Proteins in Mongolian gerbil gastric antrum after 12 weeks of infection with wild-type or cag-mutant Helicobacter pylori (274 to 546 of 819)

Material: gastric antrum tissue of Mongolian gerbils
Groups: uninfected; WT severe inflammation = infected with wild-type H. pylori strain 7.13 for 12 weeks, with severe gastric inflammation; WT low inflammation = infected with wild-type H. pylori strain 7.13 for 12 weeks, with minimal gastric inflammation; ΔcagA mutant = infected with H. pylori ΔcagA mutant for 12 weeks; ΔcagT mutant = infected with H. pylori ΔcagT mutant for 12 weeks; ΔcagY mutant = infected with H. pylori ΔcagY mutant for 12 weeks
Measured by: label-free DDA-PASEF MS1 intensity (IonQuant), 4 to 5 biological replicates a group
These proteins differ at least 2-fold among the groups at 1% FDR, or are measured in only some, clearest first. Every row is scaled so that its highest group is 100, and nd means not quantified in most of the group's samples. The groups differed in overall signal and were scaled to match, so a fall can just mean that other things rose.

| Id | Protein | uninfected | WT severe inflammation | WT low inflammation | ΔcagA mutant | ΔcagT mutant | ΔcagY mutant |
| --- | --- | --- | --- | --- | --- | --- | --- |
| XP_021487874.1 | of mRNA-decapping protein 4 isoform X1 | 19 | 100 | 43 | 27 | 41 | 15 |
| XP_021499010.1 | family homolog 2 isoform X1 | 48 | 17 | 62 | 74 | 40 | 100 |
| XP_021517621.1 | proton ATPase subunit H | 41 | 100 | 46 | 29 | 36 | 23 |
| XP_021483157.1 | synthase | 52 | 100 | 63 | 37 | 58 | 24 |
| XP_021484942.1 |  | nd | 100 | 20 | nd | 17 | nd |
| XP_021503975.1 | regulatory factor 2-binding protein 2 isoform X1 | 14 | 100 | 42 | 18 | 25 | nd |
| XP_021485317.1 | subunit beta type-8 | nd | 100 | 36 | 34 | 10 | nd |
| XP_021509358.1 | band 7 integral membrane protein | 34 | 100 | 28 | 25 | 24 | 20 |
| XP_021490330.1 | disulfide-isomerase A5 | 71 | 82 | 88 | 52 | 100 | 22 |
| XP_021512391.1 | SUMO-protein ligase RanBP2 isoform X1 | 40 | 100 | 44 | 24 | 52 | 19 |
| XP_021498494.1 | cyclase-associated protein 2 isoform X1 | 37 | 11 | 53 | 85 | 21 | 100 |
| XP_021493090.1 | complex subunit 4 | 73 | 17 | 58 | 81 | 74 | 100 |
| XP_021510005.1 | uridylyltransferase isoform X1 | 35 | 100 | 48 | 40 | 41 | 21 |
| XP_021499662.1 | isoform X1 | 51 | 15 | 57 | 92 | 59 | 100 |
| XP_021503751.1 | mobility group protein B2 | 65 | 21 | 34 | 79 | 57 | 100 |
| XP_021512794.1 | ligase 5 | 34 | 16 | 19 | nd | nd | 100 |
| XP_021488773.1 | domain-containing protein 5 | 49 | 100 | 50 | 23 | 32 | 16 |
| XP_021508226.1 | subunit beta type-2 | 32 | 100 | 48 | 21 | 32 | nd |
| XP_021504556.1 | dioxygenase domain-containing protein 1 isoform X1 | 100 | 15 | 65 | 76 | 73 | 73 |
| XP_021499969.1 | B-like 1 | 18 | 100 | 27 | nd | 30 | nd |
| XP_021493515.1 | hydratase | 100 | 27 | 58 | 51 | 73 | 65 |
| XP_021513038.1 | protein 1A | 100 | 14 | 17 | 42 | 91 | 24 |
| XP_021482611.1 | plant pathogenesis-related protein 1 | 97 | 33 | 64 | 91 | 89 | 100 |
| XP_021509663.1 | phosphorylase | 17 | 100 | 18 | 14 | 17 | 19 |
| XP_021489522.1 | ligase | 17 | 100 | 29 | 20 | 19 | 20 |
| XP_021502827.1 | factor CWC22 homolog | 17 | 22 | nd | 100 | nd | 94 |
| XP_021494794.1 | isoform X1 | 100 | 20 | 57 | 64 | 73 | 85 |
| XP_021518616.1 | 1C-like | 28 | 100 | 31 | 27 | 34 | 16 |
| XP_021482798.1 | ubiquitin-protein ligase UBR4 isoform X1 | 26 | 100 | 29 | 21 | 27 | 22 |
| XP_021516196.1 | protein 4 | 38 | 100 | 53 | 33 | 40 | 31 |
| XP_021515430.1 | cassette sub-family F member 2 | 18 | 100 | 20 | nd | 16 | nd |
| XP_021496768.1 | transport protein Sec16A isoform X5 | 22 | 100 | 34 | 13 | 25 | 11 |
| XP_021513686.1 | hydroxymethyltransferase | 13 | 100 | 30 | 15 | 17 | 12 |
| XP_021508562.1 | dehydrogenase [ubiquinone] 1 alpha subcomplex subunit 7 isoform X2 | 100 | 31 | 73 | 67 | 76 | 89 |
| XP_021517971.1 | nucleotide-binding protein G(i) subunit alpha-2 | 39 | 100 | 46 | 37 | 35 | 29 |
| XP_021492499.1 | [Meriones unguiculatus] | 40 | 19 | 46 | 78 | 50 | 100 |
| XP_021517551.1 | isoform X1 | 25 | 100 | 45 | 41 | 24 | 50 |
| XP_021486956.1 | enzyme isoform X2 | 30 | 100 | 31 | 25 | 38 | 17 |
| XP_021484872.1 | [Meriones unguiculatus] | 26 | 100 | 27 | 19 | 28 | 18 |
| XP_021519842.1 | 4-hydroxylase subunit alpha-1 isoform X1 | 33 | 100 | 40 | 26 | 48 | 19 |
| XP_021501440.1 | [Meriones unguiculatus] | 100 | 67 | 61 | nd | 86 | 17 |
| XP_021501158.1 | alpha chain | 100 | 17 | 58 | nd | 90 | 55 |
| XP_021488807.1 | alpha-1(VI) chain | 65 | 31 | 66 | 89 | 89 | 100 |
| XP_021519567.1 | 3'-phosphoadenosine 5'-phosphosulfate synthase 1 | 40 | 100 | 42 | 21 | 43 | 19 |
| XP_021498829.1 | kinase C and casein kinase substrate in neurons protein 2 isoform X4 | 100 | 28 | 47 | 58 | 49 | 87 |
| XP_021514705.1 | mutase | 100 | 32 | 67 | 15 | 58 | 28 |
| XP_021493766.1 | galactosyltransferase 1 | 30 | 100 | 33 | 23 | 32 | nd |
| XP_021516511.1 | isoform X1 | 17 | 100 | 61 | nd | 22 | nd |
| XP_021485666.1 | class I histocompatibility antigen | nd | 100 | 12 | 14 | nd | nd |
| XP_021483159.1 | 3'-phosphodiesterase isoform X1 | 33 | 100 | 50 | 40 | 38 | 33 |
| XP_021511268.1 | iron-sulfur domain-containing protein 1 | 100 | 32 | 61 | 68 | 71 | 81 |
| XP_021514417.1 | isoform X1 | 72 | 22 | 64 | 70 | 100 | 66 |
| XP_021505098.1 | kinase VRK1 | nd | 100 | 16 | 13 | nd | nd |
| XP_021513228.1 | isoform X3 | 36 | 15 | 56 | 81 | 29 | 100 |
| XP_021482489.1 | [Meriones unguiculatus] | 53 | 100 | 52 | 20 | 50 | nd |
| XP_021514532.1 | dehydrogenase B chain | 100 | 18 | 44 | 54 | 54 | 60 |
| XP_021508326.1 | S-transferase kappa 1 isoform X1 | 100 | 15 | 36 | 26 | 33 | 37 |
| XP_021507695.1 | pore complex protein Nup98-Nup96 isoform X1 | 27 | 100 | 32 | nd | 15 | nd |
| XP_021491981.1 | kinase 4 | 14 | 100 | 24 | nd | 19 | nd |
| XP_021506983.1 | panbronchiolitis critical region protein 1 | 100 | 11 | 35 | 39 | 38 | 49 |
| XP_021491921.1 | isoform X1 | 28 | 100 | 12 | nd | 14 | nd |
| XP_021491703.1 | endonuclease 1 | 14 | 100 | 38 | nd | nd | nd |
| XP_021494959.1 | pore membrane glycoprotein 210 | 19 | 100 | 28 | 18 | 23 | nd |
| XP_021512752.1 | complex subunit epsilon-1 isoform X1 | 33 | 100 | 55 | 61 | 52 | 22 |
| XP_021504497.1 | protein 15 | 17 | 100 | 26 | nd | 12 | nd |
| XP_021500452.1 | dehydrogenase [ubiquinone] 1 beta subcomplex subunit 10 | 100 | 34 | 69 | 70 | 73 | 89 |
| XP_021483842.1 | family cytosolic 1B member 1 | 100 | 34 | 87 | 48 | 87 | 26 |
| XP_021513519.1 | ligase | 40 | 100 | 58 | 22 | 43 | 16 |
| XP_021495535.1 |  | 100 | 25 | 67 | 65 | 76 | 37 |
| XP_021513841.1 | isoform X1 | 24 | 12 | 37 | 60 | 31 | 100 |
| XP_021491713.1 | antigen CD20 | nd | 100 | 16 | nd | nd | nd |
| XP_021518187.1 | subunit alpha-4 | 29 | 12 | 28 | 100 | 44 | 83 |
| XP_021493016.1 | b-c1 complex subunit 8 | 96 | 32 | 71 | 78 | 84 | 100 |
| XP_021507979.1 | complex subunit SPT16 | 38 | 100 | 45 | 34 | 44 | 21 |
| XP_021501466.1 | transfer flavoprotein subunit beta | 100 | 31 | 67 | 63 | 79 | 77 |
| XP_021490458.1 | isoform X1 | 68 | 22 | 78 | 64 | 100 | 54 |
| XP_021496798.1 | homolog subfamily C member 7 | 30 | 100 | 25 | 16 | 20 | nd |
| XP_021502462.1 | repressor p66-beta isoform X1 | 29 | 100 | 42 | 24 | 19 | 23 |
| XP_021487932.1 | kinase N1 isoform X2 | 17 | 100 | 33 | 19 | 17 | 25 |
| XP_021497071.1 | dehydrogenase | 100 | 17 | 56 | 34 | 71 | 48 |
| XP_021508497.1 | lyase 1 isoform X1 | 24 | 100 | 37 | 16 | 32 | nd |
| XP_021514133.1 | triad nucleotide-binding protein 2 | 78 | 29 | 55 | 82 | 64 | 100 |
| XP_021490958.1 | A thioesterase 11 isoform X1 | 56 | 12 | 72 | 36 | 68 | 100 |
| XP_021516757.1 | dehydrogenase [ubiquinone] iron-sulfur protein 5-like | 100 | 15 | 55 | 43 | 50 | 51 |
| XP_021513098.1 | alpha-3(VI) chain isoform X2 | 70 | 33 | 70 | 95 | 89 | 100 |
| XP_021509289.1 | factor NF-kappa-B p105 subunit isoform X1 | 21 | 100 | 33 | nd | 22 | nd |
| XP_021513092.1 | subunit beta type-1 | 35 | 100 | 50 | 41 | 39 | 27 |
| XP_021504604.1 | triad nucleotide-binding protein 3 | 63 | 25 | 45 | 70 | 56 | 100 |
| XP_021497038.1 | GTPase family M protein 1-like isoform X2 | 20 | 100 | 44 | 27 | 18 | 22 |
| XP_021504293.1 | isoform X1 | 14 | 100 | 25 | nd | nd | nd |
| XP_021502727.1 | hydrolase | 54 | 28 | 64 | 100 | 71 | 92 |
| XP_021496865.1 | primary amine oxidase | 54 | 21 | 54 | 100 | 62 | 96 |
| XP_021498096.1 | cycle and apoptosis regulator protein 2 isoform X1 | 39 | 100 | 36 | 29 | 27 | 20 |
| XP_021501898.1 | growth factor receptor kinase substrate 8-like protein 2 | 100 | 27 | 58 | 43 | 71 | 23 |
| XP_021489906.1 | phosphatase 6 regulatory subunit 3 isoform X1 | 19 | 100 | 30 | 28 | 18 | 43 |
| XP_021505014.1 | dehydrogenase | 89 | 29 | 74 | 82 | 79 | 100 |
| XP_021495916.1 | S-transferase omega-1 | 78 | 28 | 68 | 77 | 100 | 62 |
| XP_021514799.1 | subunit alpha type-6 | 25 | 100 | 38 | 47 | 30 | 62 |
| XP_021503695.1 |  | 13 | nd | 35 | 100 | 60 | 72 |
| XP_021505412.1 | ribosomal protein L43 | 68 | 21 | 60 | 72 | 41 | 100 |
| XP_021515044.1 | up-regulated protein 1 | 54 | 100 | 57 | 48 | 52 | 34 |
| XP_021502204.1 | hydratase | 100 | 28 | 69 | 60 | 86 | 76 |
| XP_021505788.1 | N-acetylgalactosaminyltransferase 2 | 18 | 100 | 33 | nd | 19 | nd |
| XP_021507539.1 | protein MTA2 isoform X1 | 55 | 100 | 40 | 29 | 44 | 22 |
| XP_021504481.1 | ubiquitin/ISG15 ligase TRIM25 isoform X1 | 41 | 61 | 63 | 100 | 52 | 30 |
| XP_021509873.1 | dehydrogenase | 100 | 31 | 72 | 60 | 80 | 74 |
| XP_021481904.1 | gamma-lyase-like | 100 | 21 | 52 | 50 | 70 | 60 |
| XP_021496072.1 | aminotransferase | 100 | 19 | 45 | 29 | 56 | 33 |
| XP_021499484.1 | motif and ankyrin repeat domain-containing protein 2 | 42 | 25 | 57 | 82 | 45 | 100 |
| XP_021500144.1 | lyase subunit beta-like protein | 100 | 18 | 43 | 27 | 48 | 32 |
| XP_021487392.1 | subunit alpha type-5 | 45 | 100 | 65 | 50 | 51 | 34 |
| XP_021497108.1 | GTPase-activating-like protein IQGAP2 | 100 | 22 | 55 | 49 | 78 | 33 |
| XP_021491088.1 | synthase subunit d | 100 | 35 | 74 | 71 | 80 | 87 |
| XP_021506820.1 | cell nuclear antigen | 28 | 100 | 41 | 34 | 35 | 26 |
| XP_021486328.1 | partial | 35 | 14 | 52 | 74 | 42 | 100 |
| XP_021498041.1 | family protein 3 | 15 | 100 | 57 | 34 | 74 | 16 |
| XP_021488478.1 | dehydrogenase | 100 | 39 | 76 | 31 | 64 | 39 |
| XP_021514867.1 | aminotransferase 1 | 100 | nd | 33 | 17 | 45 | 80 |
| XP_021488567.1 | domain-containing protein 6 | 62 | 22 | 36 | 66 | 60 | 100 |
| XP_021512167.1 | antigen-like | 21 | 100 | 33 | 38 | 36 | 29 |
| XP_021504201.1 | cell adhesion molecule 1 | 99 | 26 | 70 | 78 | 75 | 100 |
| XP_021483598.1 | dehydrogenase | 57 | 17 | 42 | 75 | 82 | 100 |
| XP_021503969.1 | domain-containing protein 2 | 49 | 21 | 66 | 95 | 43 | 100 |
| XP_021508662.1 | phosphatase 1 regulatory subunit 12A isoform X2 | 29 | 15 | 30 | 67 | 28 | 100 |
| XP_021503417.1 | isoform X1 | 38 | 100 | 48 | 30 | 30 | 22 |
| XP_021517574.1 | IMAP family member 4-like | nd | 100 | 15 | nd | nd | nd |
| XP_021482747.1 | 3-dehydrogenase | nd | 100 | 31 | nd | 25 | nd |
| XP_021494164.1 | factor 1 isoform X3 | 100 | 21 | 48 | 15 | 15 | 18 |
| XP_021511878.1 | phosphatase PP1-alpha catalytic subunit | 47 | 100 | 36 | 20 | 43 | 20 |
| XP_021481977.1 | partial | 63 | 23 | 54 | 88 | 100 | 95 |
| XP_021512905.1 | NipSnap homolog 2 isoform X1 | 100 | 24 | 56 | 49 | 42 | 72 |
| XP_021497473.1 | ligase | 63 | 100 | 61 | 64 | 66 | 29 |
| XP_021509376.1 | [Meriones unguiculatus] | 35 | 100 | 46 | 31 | 32 | 27 |
| XP_021493079.1 | protein localization protein 4 homolog | nd | 100 | 26 | nd | 17 | nd |
| XP_021509768.1 | L1 domain-containing protein 1 | 20 | 100 | 60 | 62 | 58 | 60 |
| XP_021519664.1 | ribosomal protein S36 | 100 | 29 | 50 | 84 | 81 | 99 |
| XP_021518703.1 | dehydrogenase 2 | 17 | 100 | 25 | 21 | 41 | 21 |
| XP_021520239.1 |  | nd | 100 | 18 | nd | nd | nd |
| XP_021488806.1 | carboxylase subunit alpha | 100 | 15 | 18 | nd | 21 | nd |
| XP_021486606.1 | tumor-transforming gene 1 protein-interacting protein | 77 | 17 | 38 | nd | nd | 100 |
| XP_021491699.1 | recognition particle subunit SRP68 | 16 | 100 | 21 | nd | 26 | nd |
| XP_021501393.1 | alpha chain | 88 | 41 | 68 | 76 | 80 | 100 |
| XP_021501889.1 | inhibitor isoform X1 | 41 | 100 | 60 | 15 | 50 | nd |
| XP_021516741.1 | c oxidase subunit 6C-2 | 100 | 34 | 64 | 71 | 67 | 95 |
| XP_021520029.1 | protein 2/3 complex subunit 2 | 39 | 100 | 57 | 35 | 64 | 28 |
| XP_021518319.1 | [Meriones unguiculatus] | 68 | 26 | 62 | 75 | 51 | 100 |
| XP_021490291.1 | alpha chain | 26 | 100 | 44 | 37 | 66 | 19 |
| XP_021495708.1 |  | nd | 100 | 21 | nd | nd | nd |
| XP_021494852.1 | protein V | 78 | 29 | 67 | 91 | 86 | 100 |
| XP_021509298.1 | iron-sulfur domain-containing protein 2 | 21 | 100 | 43 | nd | 29 | nd |
| XP_021512494.1 | carboxyl-terminal hydrolase MINDY-1 | 67 | 20 | 100 | 78 | 57 | 69 |
| XP_021513583.1 | growth factor beta-1-induced transcript 1 protein isoform X1 | 74 | 23 | 81 | 91 | 78 | 100 |
| XP_021510094.1 | type II cytoskeletal 7 | 40 | 100 | 25 | 18 | 34 | 20 |
| XP_021501909.1 | antigen | 54 | 30 | 62 | 85 | 67 | 100 |
| XP_021487097.1 | complex component 3 | nd | 100 | 21 | nd | nd | nd |
| XP_021482141.1 | reticulum aminopeptidase 1 isoform X1 | nd | 100 | 17 | nd | nd | nd |
| XP_021483058.1 | factor A | 100 | 28 | 56 | 95 | 71 | 75 |
| XP_021502597.1 | [Meriones unguiculatus] | 28 | 16 | 24 | 63 | 50 | 100 |
| XP_021488294.1 | proton ATPase subunit E 1 | 37 | 100 | 42 | 36 | 31 | 39 |
| XP_021515377.1 | partial | 100 | 24 | 44 | 52 | 55 | 72 |
| XP_021514496.1 | phosphatase CPPED1 isoform X1 | 66 | 31 | 59 | 97 | 61 | 100 |
| XP_021500376.1 |  | 42 | 100 | 53 | 43 | 55 | 25 |
| XP_021490305.1 | light chain kinase | 39 | 19 | 53 | 77 | 34 | 100 |
| XP_021507532.1 | cell-surface antigen heavy chain | 37 | 100 | 38 | 31 | 33 | 22 |
| XP_021489913.1 | phosphotransferase AK3 | 100 | 37 | 82 | 76 | 88 | 73 |
| XP_021508616.1 | shock 70 kDa protein 4L | 43 | 22 | 56 | 93 | 63 | 100 |
| XP_021492806.1 | hydrolase | 58 | 22 | 37 | 100 | 39 | 84 |
| XP_021492246.1 | nephritis antigen-like | 33 | 19 | 42 | 81 | 50 | 100 |
| XP_021485887.1 | class II histocompatibility antigen | nd | 100 | 15 | nd | nd | nd |
| XP_021514110.1 | anhydrase 9 | 100 | nd | 44 | 45 | 77 | 53 |
| XP_021507913.1 | proteasome non-ATPase regulatory subunit 6 | 49 | 100 | 66 | 37 | 49 | 26 |
| XP_021485647.1 | exchanger 6-like | 100 | 21 | 71 | nd | nd | nd |
| XP_021493724.1 | of nonsense transcripts 1 isoform X1 | 40 | 100 | 56 | 26 | 41 | 17 |
| XP_021491370.1 | domain-containing protein 1 | 36 | 100 | 36 | 30 | 41 | 17 |
| XP_021514845.1 | isoform X1 | 100 | 24 | 46 | 55 | 74 | 77 |
| XP_021504538.1 | complex subunit delta-1 | 52 | 100 | 58 | 32 | 49 | 30 |
| XP_021496013.1 | lyase isoform X1 | 45 | 100 | 58 | 43 | 56 | 17 |
| XP_021519770.1 | glycosyltransferase subunit 2 isoform X1 | 70 | 100 | 53 | 32 | 69 | 17 |
| XP_021493821.1 | protein 1S | 28 | 100 | 22 | 35 | 30 | 24 |
| XP_021481951.1 | type I cytoskeletal 19 | 74 | 29 | 55 | 77 | 77 | 100 |
| XP_021515650.1 | core protein isoform X1 | 38 | 100 | 43 | 16 | 32 | nd |
| XP_021516075.1 |  | 18 | 100 | 41 | 37 | 31 | 33 |
| XP_021498648.1 | isoform X1 | 42 | 25 | 56 | 83 | 43 | 100 |
| XP_021486663.1 | LIM protein 1 isoform X1 | 100 | 20 | 45 | 27 | 48 | 49 |
| XP_021486078.1 | mobility group protein B1 | 63 | 23 | 40 | 68 | 56 | 100 |
| XP_021500688.1 |  | 53 | 21 | 65 | 86 | 90 | 100 |
| XP_021497295.1 | alpha-3 | 100 | 35 | 87 | 73 | 78 | 62 |
| XP_021483278.1 | maintenance of chromosomes protein 1A | 64 | 100 | 63 | 47 | 49 | 33 |
| XP_021511369.1 | protein 1 | 48 | 30 | 39 | 100 | 56 | 93 |
| XP_021514479.1 | semialdehyde dehydrogenase | 66 | 100 | 17 | nd | nd | nd |
| XP_021508730.1 | aminopeptidase 1 isoform X1 | 28 | 100 | 45 | 43 | 36 | 24 |
| XP_021515357.1 | emp24 domain-containing protein 9 | 53 | 100 | 62 | 37 | 42 | 27 |
| XP_021506088.1 |  | 100 | 18 | 48 | 51 | 66 | 53 |
| XP_021514862.1 | isoform X1 | 73 | 36 | 79 | 79 | 100 | 78 |
| XP_021507005.1 | class I histocompatibility antigen | nd | 100 | 24 | 13 | nd | nd |
| XP_021495684.1 | [Meriones unguiculatus] | 100 | nd | 45 | 34 | 53 | 40 |
| XP_021505278.1 | subunit beta | 54 | 100 | 59 | 53 | 62 | 30 |
| XP_021492895.1 |  | 18 | 100 | 45 | nd | 26 | nd |
| XP_021509354.1 | isoform X1 | 72 | 25 | 82 | 100 | 95 | 98 |
| XP_021509875.1 | chaperone D isoform X1 | 29 | 100 | 57 | 34 | nd | nd |
| XP_021506408.1 | ligase | 49 | 100 | 49 | 25 | 52 | 28 |
| XP_021517188.1 | dehydrogenase kinase | nd | 100 | 27 | nd | 19 | nd |
| XP_021483270.1 |  | 63 | 25 | 61 | 62 | 100 | 49 |
| XP_021514185.1 | domain-containing protein 22 | nd | 100 | 32 | 26 | 20 | nd |
| XP_021506094.1 | X mental retardation syndrome-related protein 1 isoform X1 | 31 | 100 | 74 | 54 | 25 | nd |
| XP_021491446.1 | dehydrogenase 1-like protein | 95 | 33 | 72 | 75 | 100 | 75 |
| XP_021507230.1 | isoform X4 | 21 | 100 | 39 | 48 | 31 | 38 |
| XP_021490281.1 | regulator 1 | 14 | 100 | 32 | nd | 29 | nd |
| XP_021497357.1 | gamma-enteric smooth muscle | 45 | 24 | 70 | 86 | 37 | 100 |
| XP_021495177.1 | flightless-1 homolog isoform X1 | 24 | 100 | 61 | 53 | 50 | 39 |
| XP_021509839.1 | AHNAK2 isoform X2 | 94 | 19 | 59 | 57 | 73 | 100 |
| XP_021518899.1 | disulfide-isomerase A4 | 47 | 100 | 58 | 47 | 56 | 39 |
| XP_021490888.1 | inhibitor heavy chain H1 isoform X2 | 44 | 100 | 43 | 37 | 35 | 28 |
| XP_021492762.1 | homolog subfamily C member 3 | 36 | 100 | 40 | 19 | 32 | nd |
| XP_021494793.1 | integral-membrane protein VIP36 | 52 | 100 | 54 | 32 | 54 | 25 |
| XP_021492274.1 | alpha-1(XVI) chain isoform X1 | 71 | 22 | 51 | 89 | 61 | 100 |
| XP_021491986.1 | deaminase | nd | 100 | 23 | nd | nd | nd |
| XP_021505741.1 | domain-containing mTOR-interacting protein | 22 | nd | 26 | 75 | 54 | 100 |
| XP_021488839.1 | dehydrogenase family member 10 | 100 | 25 | 53 | 39 | 82 | 42 |
| XP_021486459.1 | translation initiation factor 4 gamma 3 isoform X1 | 24 | 100 | 45 | 53 | 34 | 45 |
| XP_021510275.1 | beta A4 precursor protein-binding family B member 1-interacting protein isoform X1 | nd | 100 | 20 | nd | nd | nd |
| XP_021506859.1 | transport through interaction with t-SNAREs homolog 1B | 44 | 100 | 23 | 21 | 22 | nd |
| XP_021487507.1 | synthase subunit gamma | 93 | 20 | 100 | 90 | 81 | 99 |
| XP_021507388.1 | dehydrogenase [ubiquinone] 1 alpha subcomplex subunit 2 | 100 | 34 | 58 | 59 | 64 | 69 |
| XP_021482837.1 | junction beta-1 protein | 92 | 21 | 80 | 67 | 100 | 63 |
| XP_021518529.1 | subunit beta-2 | 47 | 23 | 61 | 80 | 41 | 100 |
| XP_021488551.1 | subunit gamma-2 | 35 | 20 | 31 | 70 | 100 | nd |
| XP_021492253.1 | subunit beta' | 45 | 100 | 49 | 39 | 57 | 37 |
| XP_021511142.1 | A-4 hydrolase | 27 | 100 | 52 | 61 | 38 | 52 |
| XP_021514222.1 | kinase receptor-associated protein | 21 | 100 | 47 | 52 | 30 | 29 |
| XP_021489880.1 | O-palmitoyltransferase 1 | 100 | 40 | 65 | 18 | 94 | nd |
| XP_021517219.1 | protein zeta | 100 | 24 | nd | nd | nd | nd |
| XP_021489181.1 | isoform X1 | 44 | 29 | 62 | 82 | 45 | 100 |
| XP_021504902.1 | N-acetylgalactosaminyltransferase 1 | 38 | 100 | 49 | nd | 24 | nd |
| XP_021504187.1 | factor 1-beta | 29 | 100 | 24 | 22 | 31 | nd |
| XP_021496360.1 |  | nd | 100 | 21 | 27 | 41 | 43 |
| XP_021501365.1 | factor GTPase-activating protein 1 isoform X1 | 38 | 100 | nd | nd | 27 | nd |
| XP_021507869.1 | isoform X2 | 97 | 43 | 80 | 87 | 100 | 83 |
| XP_021482930.1 | 1-1 isoform X1 | 31 | 21 | 63 | 61 | 100 | 33 |
| XP_021486480.1 | membrane-specific heparan sulfate proteoglycan core protein isoform X1 | 59 | 26 | 62 | 95 | 60 | 100 |
| XP_021483453.1 | A10-like | 59 | 29 | 70 | 60 | 100 | 53 |
| XP_021495812.1 | androgen-regulated gene protein isoform X1 | 100 | nd | 30 | 51 | 38 | 60 |
| XP_021510747.1 | protein kinase isoform X1 | 40 | 28 | 54 | 77 | 43 | 100 |
| XP_021489475.1 | [Meriones unguiculatus] | 98 | 33 | 53 | 86 | 88 | 100 |
| XP_021491511.1 | protein isoform X1 | 22 | 100 | 19 | 13 | 17 | nd |
| XP_021516548.1 | [Meriones unguiculatus] | 57 | 27 | 67 | 82 | 48 | 100 |
| XP_021508652.1 | partial | 66 | 74 | 58 | 49 | 100 | 21 |
| XP_021496628.1 | domain-containing protein 10 | 100 | 32 | 63 | 70 | 66 | 66 |
| XP_021488840.1 | dehydrogenase | 100 | 45 | 99 | 94 | 98 | 99 |
| XP_021514274.1 | deacetylase 6 | 23 | 100 | 30 | 35 | 31 | 34 |
| XP_021500406.1 | protein 2 isoform X1 | 28 | 100 | 46 | nd | 30 | nd |
| XP_021497192.1 | c oxidase subunit 4 isoform 1 | 100 | 38 | 67 | 74 | 73 | 87 |
| XP_021515065.1 | surface glycoprotein MUC18 isoform X1 | 56 | 25 | 70 | 76 | 45 | 100 |
| XP_021494268.1 | ligase 3 | 87 | 32 | 54 | 88 | 84 | 100 |
| XP_021487671.1 | QUALITY PROTEIN: translocation protein SEC62 | 46 | 100 | 63 | 53 | 52 | 24 |
| XP_021487383.1 | factor 38B isoform X1 | 33 | 100 | 62 | 30 | 36 | nd |
| XP_021488362.1 | enhancer-binding protein 1 isoform X1 | 39 | 25 | 26 | 100 | 97 | 100 |
| XP_021503253.1 | ligase isoform X2 | 36 | 100 | 63 | 46 | 42 | 47 |
| XP_021494377.1 | cyclo-ligase isoform X1 | 32 | 100 | 31 | nd | 28 | nd |
| XP_021484128.1 | complex subunit Mic19 | 100 | 37 | 65 | 68 | 69 | 88 |
| XP_021497484.1 | [Meriones unguiculatus] | 26 | 100 | 38 | nd | nd | nd |
| XP_021484314.1 | SON isoform X1 | 43 | 100 | 28 | 26 | 31 | 24 |
| XP_021500060.1 | protein kinase 2 isoform X1 | 31 | 100 | 53 | 37 | 26 | nd |
| XP_021502925.1 | phosphatase 1A | 61 | 23 | nd | 86 | 100 | 93 |
| XP_021491133.1 | phosphatase 1G | 33 | 100 | 36 | 44 | 36 | 38 |
| XP_021507430.1 | homolog | 71 | 33 | 78 | 96 | 100 | 81 |
| XP_021518790.1 | modifier-activating enzyme 6 isoform X1 | 27 | 100 | 37 | 32 | 35 | nd |
| XP_021492222.1 | aminotransferase | 36 | 100 | 44 | 45 | 38 | 41 |
| XP_021516068.1 | O-acyltransferase 1 | nd | 100 | 25 | nd | nd | nd |
| XP_021497669.1 | [Meriones unguiculatus] | 87 | 24 | 89 | 73 | 100 | 70 |
| XP_021487475.1 | isoform X1 | 41 | 100 | 42 | 39 | 39 | 37 |
| XP_021489850.1 | succinyltransferase component of 2-oxoglutarate dehydrogenase complex | 73 | 37 | 69 | 67 | 70 | 100 |
| XP_021512571.1 | domain-containing ribonucleoprotein | 100 | 28 | 68 | 60 | 76 | nd |